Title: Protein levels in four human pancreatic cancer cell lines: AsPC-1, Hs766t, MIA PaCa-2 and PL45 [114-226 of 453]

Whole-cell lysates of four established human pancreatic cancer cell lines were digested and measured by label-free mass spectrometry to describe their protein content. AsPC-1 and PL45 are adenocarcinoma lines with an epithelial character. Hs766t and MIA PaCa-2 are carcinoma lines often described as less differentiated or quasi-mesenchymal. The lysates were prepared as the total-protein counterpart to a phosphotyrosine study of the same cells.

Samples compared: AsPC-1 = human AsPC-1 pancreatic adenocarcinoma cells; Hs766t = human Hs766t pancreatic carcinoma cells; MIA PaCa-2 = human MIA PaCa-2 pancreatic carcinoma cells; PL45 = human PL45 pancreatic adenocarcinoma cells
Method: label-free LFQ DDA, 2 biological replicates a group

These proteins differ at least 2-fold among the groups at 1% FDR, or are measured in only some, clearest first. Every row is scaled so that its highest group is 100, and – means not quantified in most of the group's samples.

SDHA (Succinate dehydrogenase [ubiquinone] flavoprotein subunit, mitochondrial) [P31040]: AsPC-1 = 28, Hs766t = 100, MIA PaCa-2 = 35, PL45 = 27; ACO1 (Cytoplasmic aconitate hydratase) [P21399]: AsPC-1 = 28, Hs766t = 27, MIA PaCa-2 = 12, PL45 = 100; SQSTM1 (Sequestosome-1) [Q13501]: AsPC-1 = 100, Hs766t = 53, MIA PaCa-2 = 25, PL45 = 72; PABPC4 (Polyadenylate-binding protein 4) [Q13310]: AsPC-1 = 18, Hs766t = 100, MIA PaCa-2 = 48, PL45 = 29; FBLN1 (Fibulin-1) [P23142]: AsPC-1 = 68, Hs766t = 26, MIA PaCa-2 = 100, PL45 = 26; GFPT1 (Glutamine--fructose-6-phosphate aminotransferase [isomerizing] 1) [Q06210]: AsPC-1 = 100, Hs766t = 43, MIA PaCa-2 = 25, PL45 = 46; POR (NADPH--cytochrome P450 reductase) [P16435]: AsPC-1 = 100, Hs766t = 31, MIA PaCa-2 = 14, PL45 = 18; MCM5 (DNA replication licensing factor MCM5) [P33992]: AsPC-1 = 20, Hs766t = 28, MIA PaCa-2 = 95, PL45 = 100.
TBL1XR1 (F-box-like/WD repeat-containing protein TBL1XR1) [Q9BZK7]: AsPC-1 = 19, Hs766t = 23, MIA PaCa-2 = 39, PL45 = 100; ESYT1 (Extended synaptotagmin-1) [Q9BSJ8]: AsPC-1 = 100, Hs766t = 59, MIA PaCa-2 = 12, PL45 = 32; MCM3 (DNA replication licensing factor MCM3) [P25205]: AsPC-1 = 20, Hs766t = 23, MIA PaCa-2 = 93, PL45 = 100; UQCRC2 (Cytochrome b-c1 complex subunit 2, mitochondrial) [P22695]: AsPC-1 = 90, Hs766t = 100, MIA PaCa-2 = 23, PL45 = 36; PFAS (Phosphoribosylformylglycinamidine synthase) [O15067]: AsPC-1 = 30, Hs766t = 100, MIA PaCa-2 = 95, PL45 = 16; NQO1 (NAD(P)H dehydrogenase [quinone] 1) [P15559]: AsPC-1 = 67, Hs766t = 55, MIA PaCa-2 = 100, PL45 = 28; FLNB (Filamin-B) [O75369]: AsPC-1 = 100, Hs766t = 68, MIA PaCa-2 = 30, PL45 = 43; TRIM28 (Transcription intermediary factor 1-beta) [Q13263]: AsPC-1 = 28, Hs766t = 55, MIA PaCa-2 = 100, PL45 = 78.
CTSD (Cathepsin D) [P07339]: AsPC-1 = 50, Hs766t = 100, MIA PaCa-2 = 29, PL45 = 56; GTF2I (General transcription factor II-I) [P78347]: AsPC-1 = 73, Hs766t = 24, MIA PaCa-2 = 93, PL45 = 100; IDH1 (Isocitrate dehydrogenase [NADP] cytoplasmic) [O75874]: AsPC-1 = 100, Hs766t = 64, MIA PaCa-2 = 25, PL45 = 44; SUCLA2 (Succinate--CoA ligase [ADP-forming] subunit beta, mitochondrial) [Q9P2R7]: AsPC-1 = 70, Hs766t = 100, MIA PaCa-2 = 30, PL45 = 25; SRM (Spermidine synthase) [P19623]: AsPC-1 = 26, Hs766t = 100, MIA PaCa-2 = 68, PL45 = 28; VAT1 (Synaptic vesicle membrane protein VAT-1 homolog) [Q99536]: AsPC-1 = 100, Hs766t = 52, MIA PaCa-2 = 29, PL45 = 71; ANXA11 (Annexin A11) [P50995]: AsPC-1 = 100, Hs766t = 61, MIA PaCa-2 = 29, PL45 = 54; EIF4G1 (Eukaryotic translation initiation factor 4 gamma 1) [Q04637]: AsPC-1 = 22, Hs766t = 69, MIA PaCa-2 = 100, PL45 = 89.
SMS (Spermine synthase) [P52788]: AsPC-1 = 41, Hs766t = 27, MIA PaCa-2 = 100, PL45 = 87; NMT1 (Glycylpeptide N-tetradecanoyltransferase 1) [P30419]: AsPC-1 = 24, Hs766t = 42, MIA PaCa-2 = 40, PL45 = 100; UBR4 (E3 ubiquitin-protein ligase UBR4) [Q5T4S7]: AsPC-1 = 100, Hs766t = 42, MIA PaCa-2 = 17, PL45 = 40; TMSB4X (Thymosin beta-4) [P62328]: AsPC-1 = 30, Hs766t = 47, MIA PaCa-2 = 100, PL45 = 32; PSMB5 (Proteasome subunit beta type-5) [P28074]: AsPC-1 = 35, Hs766t = 24, MIA PaCa-2 = 100, PL45 = 26; HPCAL1 (Hippocalcin-like protein 1) [P37235]: AsPC-1 = 100, Hs766t = 24, MIA PaCa-2 = 40, PL45 = 31; DBN1 (Drebrin) [Q16643]: AsPC-1 = 44, Hs766t = 26, MIA PaCa-2 = 100, PL45 = 48; MCM2 (DNA replication licensing factor MCM2) [P49736]: AsPC-1 = 30, Hs766t = 32, MIA PaCa-2 = 83, PL45 = 100.
OGDH (2-oxoglutarate dehydrogenase complex component E1) [Q02218]: AsPC-1 = 100, Hs766t = 73, MIA PaCa-2 = 14, PL45 = 21; GNAI2 (Guanine nucleotide-binding protein G(i) subunit alpha-2) [P04899]: AsPC-1 = 100, Hs766t = 75, MIA PaCa-2 = 26, PL45 = 42; CSTB (Cystatin-B) [P04080]: AsPC-1 = 100, Hs766t = 37, MIA PaCa-2 = 40, PL45 = 19; DIAPH1 (Protein diaphanous homolog 1) [O60610]: AsPC-1 = 100, Hs766t = 92, MIA PaCa-2 = 21, PL45 = 96; TPP2 (Tripeptidyl-peptidase 2) [P29144]: AsPC-1 = 95, Hs766t = 100, MIA PaCa-2 = 58, PL45 = 21; GOT2 (Aspartate aminotransferase, mitochondrial) [P00505]: AsPC-1 = 43, Hs766t = 83, MIA PaCa-2 = 100, PL45 = 33; HYOU1 (Hypoxia up-regulated protein 1) [Q9Y4L1]: AsPC-1 = 78, Hs766t = 100, MIA PaCa-2 = 29, PL45 = 67; CAD (Multifunctional protein CAD) [P27708]: AsPC-1 = 39, Hs766t = 28, MIA PaCa-2 = 100, PL45 = 73.
SLC25A1 (Tricarboxylate transport protein, mitochondrial) [P53007]: AsPC-1 = 99, Hs766t = 100, MIA PaCa-2 = 62, PL45 = 27; PRDX2 (Peroxiredoxin-2) [P32119]: AsPC-1 = 40, Hs766t = 56, MIA PaCa-2 = 100, PL45 = 32; ALDH1A3 (Retinaldehyde dehydrogenase 3) [P47895]: AsPC-1 = 94, Hs766t = 100, MIA PaCa-2 = 30, PL45 = 89; GSTO1 (Glutathione S-transferase omega-1) [P78417]: AsPC-1 = 100, Hs766t = 93, MIA PaCa-2 = 28, PL45 = 70; MCM7 (DNA replication licensing factor MCM7) [P33993]: AsPC-1 = 23, Hs766t = 16, MIA PaCa-2 = 98, PL45 = 100; SLC25A3 (Solute carrier family 25 member 3) [Q00325]: AsPC-1 = 100, Hs766t = 71, MIA PaCa-2 = 31, PL45 = 52; KPNB1 (Importin subunit beta-1) [Q14974]: AsPC-1 = 34, Hs766t = 52, MIA PaCa-2 = 62, PL45 = 100; SRSF9 (Serine/arginine-rich splicing factor 9) [Q13242]: AsPC-1 = 41, Hs766t = 28, MIA PaCa-2 = 77, PL45 = 100.
AKR1A1 (Aldo-keto reductase family 1 member A1) [P14550]: AsPC-1 = 61, Hs766t = 100, MIA PaCa-2 = 30, PL45 = 28; GNB2 (Guanine nucleotide-binding protein G(I)/G(S)/G(T) subunit beta-2) [P62879]: AsPC-1 = 100, Hs766t = 69, MIA PaCa-2 = 30, PL45 = 37; IGF2BP3 (Insulin-like growth factor 2 mRNA-binding protein 3) [O00425]: AsPC-1 = 67, Hs766t = 27, MIA PaCa-2 = 93, PL45 = 100; MSN (Moesin) [P26038]: AsPC-1 = 32, Hs766t = 100, MIA PaCa-2 = 39, PL45 = 26; GDI1 (Rab GDP dissociation inhibitor alpha) [P31150]: AsPC-1 = 94, Hs766t = 100, MIA PaCa-2 = 33, PL45 = 34; YWHAZ (14-3-3 protein zeta/delta) [P63104]: AsPC-1 = 100, Hs766t = 39, MIA PaCa-2 = 31, PL45 = 43; PRMT1 (Protein arginine N-methyltransferase 1) [Q99873]: AsPC-1 = 30, Hs766t = 59, MIA PaCa-2 = 98, PL45 = 100; PDHA1 (Pyruvate dehydrogenase E1 component subunit alpha, somatic form, mitochondrial) [P08559]: AsPC-1 = 100, Hs766t = 72, MIA PaCa-2 = 30, PL45 = 26.
LAP3 (Cytosol aminopeptidase) [P28838]: AsPC-1 = 32, Hs766t = 94, MIA PaCa-2 = 36, PL45 = 100; NCEH1 (Neutral cholesterol ester hydrolase 1) [Q6PIU2]: AsPC-1 = 46, Hs766t = 100, MIA PaCa-2 = 28, PL45 = 61; SBDS (Ribosome maturation protein SBDS) [Q9Y3A5]: AsPC-1 = 100, Hs766t = 81, MIA PaCa-2 = 29, PL45 = 36; PXN (Paxillin) [P49023]: AsPC-1 = 100, Hs766t = 30, MIA PaCa-2 = 44, PL45 = 93; TPI1 (Triosephosphate isomerase) [P60174]: AsPC-1 = 57, Hs766t = 37, MIA PaCa-2 = 100, PL45 = 64; XPO7 (Exportin-7) [Q9UIA9]: AsPC-1 = 19, Hs766t = 79, MIA PaCa-2 = 100, PL45 = 53; RBBP7 (Histone-binding protein RBBP7) [Q16576]: AsPC-1 = 20, Hs766t = 71, MIA PaCa-2 = 100, PL45 = 100; GPI (Glucose-6-phosphate isomerase) [P06744]: AsPC-1 = 31, Hs766t = 55, MIA PaCa-2 = 100, PL45 = 56.
SLC25A6 (ADP/ATP translocase 3) [P12236]: AsPC-1 = 29, Hs766t = 100, MIA PaCa-2 = 55, PL45 = 36; NUMA1 (Nuclear mitotic apparatus protein 1) [Q14980]: AsPC-1 = 100, Hs766t = 67, MIA PaCa-2 = 28, PL45 = 37; PRDX1 (Peroxiredoxin-1) [Q06830]: AsPC-1 = 69, Hs766t = 100, MIA PaCa-2 = 90, PL45 = 37; SUGT1 (Protein SGT1 homolog) [Q9Y2Z0]: AsPC-1 = 49, Hs766t = 100, MIA PaCa-2 = 64, PL45 = 23; ACO2 (Aconitate hydratase, mitochondrial) [Q99798]: AsPC-1 = 34, Hs766t = 100, MIA PaCa-2 = 39, PL45 = 32; YARS2 (Tyrosine--tRNA ligase, mitochondrial) [Q9Y2Z4]: AsPC-1 = 67, Hs766t = 25, MIA PaCa-2 = 100, PL45 = 72; LYPLA1 (Acyl-protein thioesterase 1) [O75608]: AsPC-1 = 100, Hs766t = 43, MIA PaCa-2 = 30, PL45 = 49; CUL4B (Cullin-4B) [Q13620]: AsPC-1 = 47, Hs766t = 100, MIA PaCa-2 = 29, PL45 = 38.
PDCD5 (Programmed cell death protein 5) [O14737]: AsPC-1 = 33, Hs766t = 45, MIA PaCa-2 = 100, PL45 = 69; IPO7 (Importin-7) [O95373]: AsPC-1 = 25, Hs766t = 68, MIA PaCa-2 = 67, PL45 = 100; BCAP31 (B-cell receptor-associated protein 31) [P51572]: AsPC-1 = 100, Hs766t = 97, MIA PaCa-2 = 29, PL45 = 28; HSPA1A (Heat shock 70 kDa protein 1A/1B) [P08107]: AsPC-1 = 77, Hs766t = 100, MIA PaCa-2 = 33, PL45 = 90; TCEA1 (Transcription elongation factor A protein 1) [P23193]: AsPC-1 = 90, Hs766t = 29, MIA PaCa-2 = 100, PL45 = 43; SLC25A11 (Mitochondrial 2-oxoglutarate/malate carrier protein) [Q02978]: AsPC-1 = 74, Hs766t = 100, MIA PaCa-2 = 35, PL45 = 32; HCFC1 (Host cell factor 1) [P51610]: AsPC-1 = 93, Hs766t = 30, MIA PaCa-2 = 100, PL45 = 63; DDOST (Dolichyl-diphosphooligosaccharide--protein glycosyltransferase 48 kDa subunit) [P39656]: AsPC-1 = 100, Hs766t = 92, MIA PaCa-2 = 35, PL45 = 76.
NUP205 (Nuclear pore complex protein Nup205) [Q92621]: AsPC-1 = 32, Hs766t = 47, MIA PaCa-2 = 27, PL45 = 100; COX5B (Cytochrome c oxidase subunit 5B, mitochondrial) [P10606]: AsPC-1 = 100, Hs766t = 63, MIA PaCa-2 = 34, PL45 = 48; TXN (Thioredoxin) [P10599]: AsPC-1 = 44, Hs766t = 100, MIA PaCa-2 = 36, PL45 = 57; ADSS2 (Adenylosuccinate synthetase isozyme 2) [P30520]: AsPC-1 = 54, Hs766t = 100, MIA PaCa-2 = 28, PL45 = 28; TFRC (Transferrin receptor protein 1) [P02786]: AsPC-1 = 36, Hs766t = 98, MIA PaCa-2 = 64, PL45 = 100; NSF (Vesicle-fusing ATPase) [P46459]: AsPC-1 = 77, Hs766t = 30, MIA PaCa-2 = 100, PL45 = 83; PSME3 (Proteasome activator complex subunit 3) [P61289]: AsPC-1 = 31, Hs766t = 46, MIA PaCa-2 = 84, PL45 = 100; SPAG9 (C-Jun-amino-terminal kinase-interacting protein 4) [O60271]: AsPC-1 = 20, Hs766t = 33, MIA PaCa-2 = 100, PL45 = 42.
HSPH1 (Heat shock protein 105 kDa) [Q92598]: AsPC-1 = 48, Hs766t = 100, MIA PaCa-2 = 65, PL45 = 36; IDE (Insulin-degrading enzyme) [P14735]: AsPC-1 = 67, Hs766t = 100, MIA PaCa-2 = 26, PL45 = 55; UQCRC1 (Cytochrome b-c1 complex subunit 1, mitochondrial) [P31930]: AsPC-1 = 87, Hs766t = 100, MIA PaCa-2 = 38, PL45 = 49; ACAT1 (Acetyl-CoA acetyltransferase, mitochondrial) [P24752]: AsPC-1 = 37, Hs766t = 62, MIA PaCa-2 = 100, PL45 = 37; TMX1 (Thioredoxin-related transmembrane protein 1) [Q9H3N1]: AsPC-1 = 49, Hs766t = 74, MIA PaCa-2 = 29, PL45 = 100; TPM4 (Tropomyosin alpha-4 chain) [P67936]: AsPC-1 = 22, Hs766t = 95, MIA PaCa-2 = 100, PL45 = 55; PRPS1 (Ribose-phosphate pyrophosphokinase 1) [P60891]: AsPC-1 = 35, Hs766t = 50, MIA PaCa-2 = 100, PL45 = 45; EEF1B2 (Elongation factor 1-beta) [P24534]: AsPC-1 = 26, Hs766t = 40, MIA PaCa-2 = 46, PL45 = 100.
RPN1 (Dolichyl-diphosphooligosaccharide--protein glycosyltransferase subunit 1) [P04843]: AsPC-1 = 100, Hs766t = 80, MIA PaCa-2 = 37, PL45 = 87; KHSRP (Far upstream element-binding protein 2) [Q92945]: AsPC-1 = 68, Hs766t = 37, MIA PaCa-2 = 100, PL45 = 62; MTHFD1 (C-1-tetrahydrofolate synthase, cytoplasmic) [P11586]: AsPC-1 = 40, Hs766t = 43, MIA PaCa-2 = 53, PL45 = 100; MANF (Mesencephalic astrocyte-derived neurotrophic factor) [P55145]: AsPC-1 = 56, Hs766t = 100, MIA PaCa-2 = 19, PL45 = 40; H1-2 (Histone H1.2) [P16403]: AsPC-1 = 27, Hs766t = 78, MIA PaCa-2 = 100, PL45 = 93; PRDX3 (Thioredoxin-dependent peroxide reductase, mitochondrial) [P30048]: AsPC-1 = 100, Hs766t = 83, MIA PaCa-2 = 37, PL45 = 65; ARPC2 (Actin-related protein 2/3 complex subunit 2) [O15144]: AsPC-1 = 100, Hs766t = 75, MIA PaCa-2 = 43, PL45 = 32; VDAC2 (Non-selective voltage-gated ion channel VDAC2) [P45880]: AsPC-1 = 100, Hs766t = 97, MIA PaCa-2 = 35, PL45 = 60.
CAP1 (Adenylyl cyclase-associated protein 1) [Q01518]: AsPC-1 = 100, Hs766t = 88, MIA PaCa-2 = 56, PL45 = 37; KTN1 (Kinectin) [Q86UP2]: AsPC-1 = 100, Hs766t = 70, MIA PaCa-2 = 36, PL45 = 43; PAICS (Bifunctional phosphoribosylaminoimidazole carboxylase/phosphoribosylaminoimidazole succinocarboxamide synthetase) [P22234]: AsPC-1 = 47, Hs766t = 35, MIA PaCa-2 = 56, PL45 = 100; CHMP4B (Charged multivesicular body protein 4b) [Q9H444]: AsPC-1 = 76, Hs766t = 100, MIA PaCa-2 = 28, PL45 = 48; PLIN3 (Perilipin-3) [O60664]: AsPC-1 = 100, Hs766t = 39, MIA PaCa-2 = 55, PL45 = 60; GNB1 (Guanine nucleotide-binding protein G(I)/G(S)/G(T) subunit beta-1) [P62873]: AsPC-1 = 100, Hs766t = 76, MIA PaCa-2 = 46, PL45 = 35; RAP1B/RAP1BL (Ras-related protein Rap-1b) [P61224]: AsPC-1 = 100, Hs766t = 89, MIA PaCa-2 = 34, PL45 = 66; TCOF1 (Treacle protein) [Q13428]: AsPC-1 = 48, Hs766t = 34, MIA PaCa-2 = 100, PL45 = 64.
RTN4 (Reticulon-4) [Q9NQC3]: AsPC-1 = 82, Hs766t = 61, MIA PaCa-2 = 28, PL45 = 100.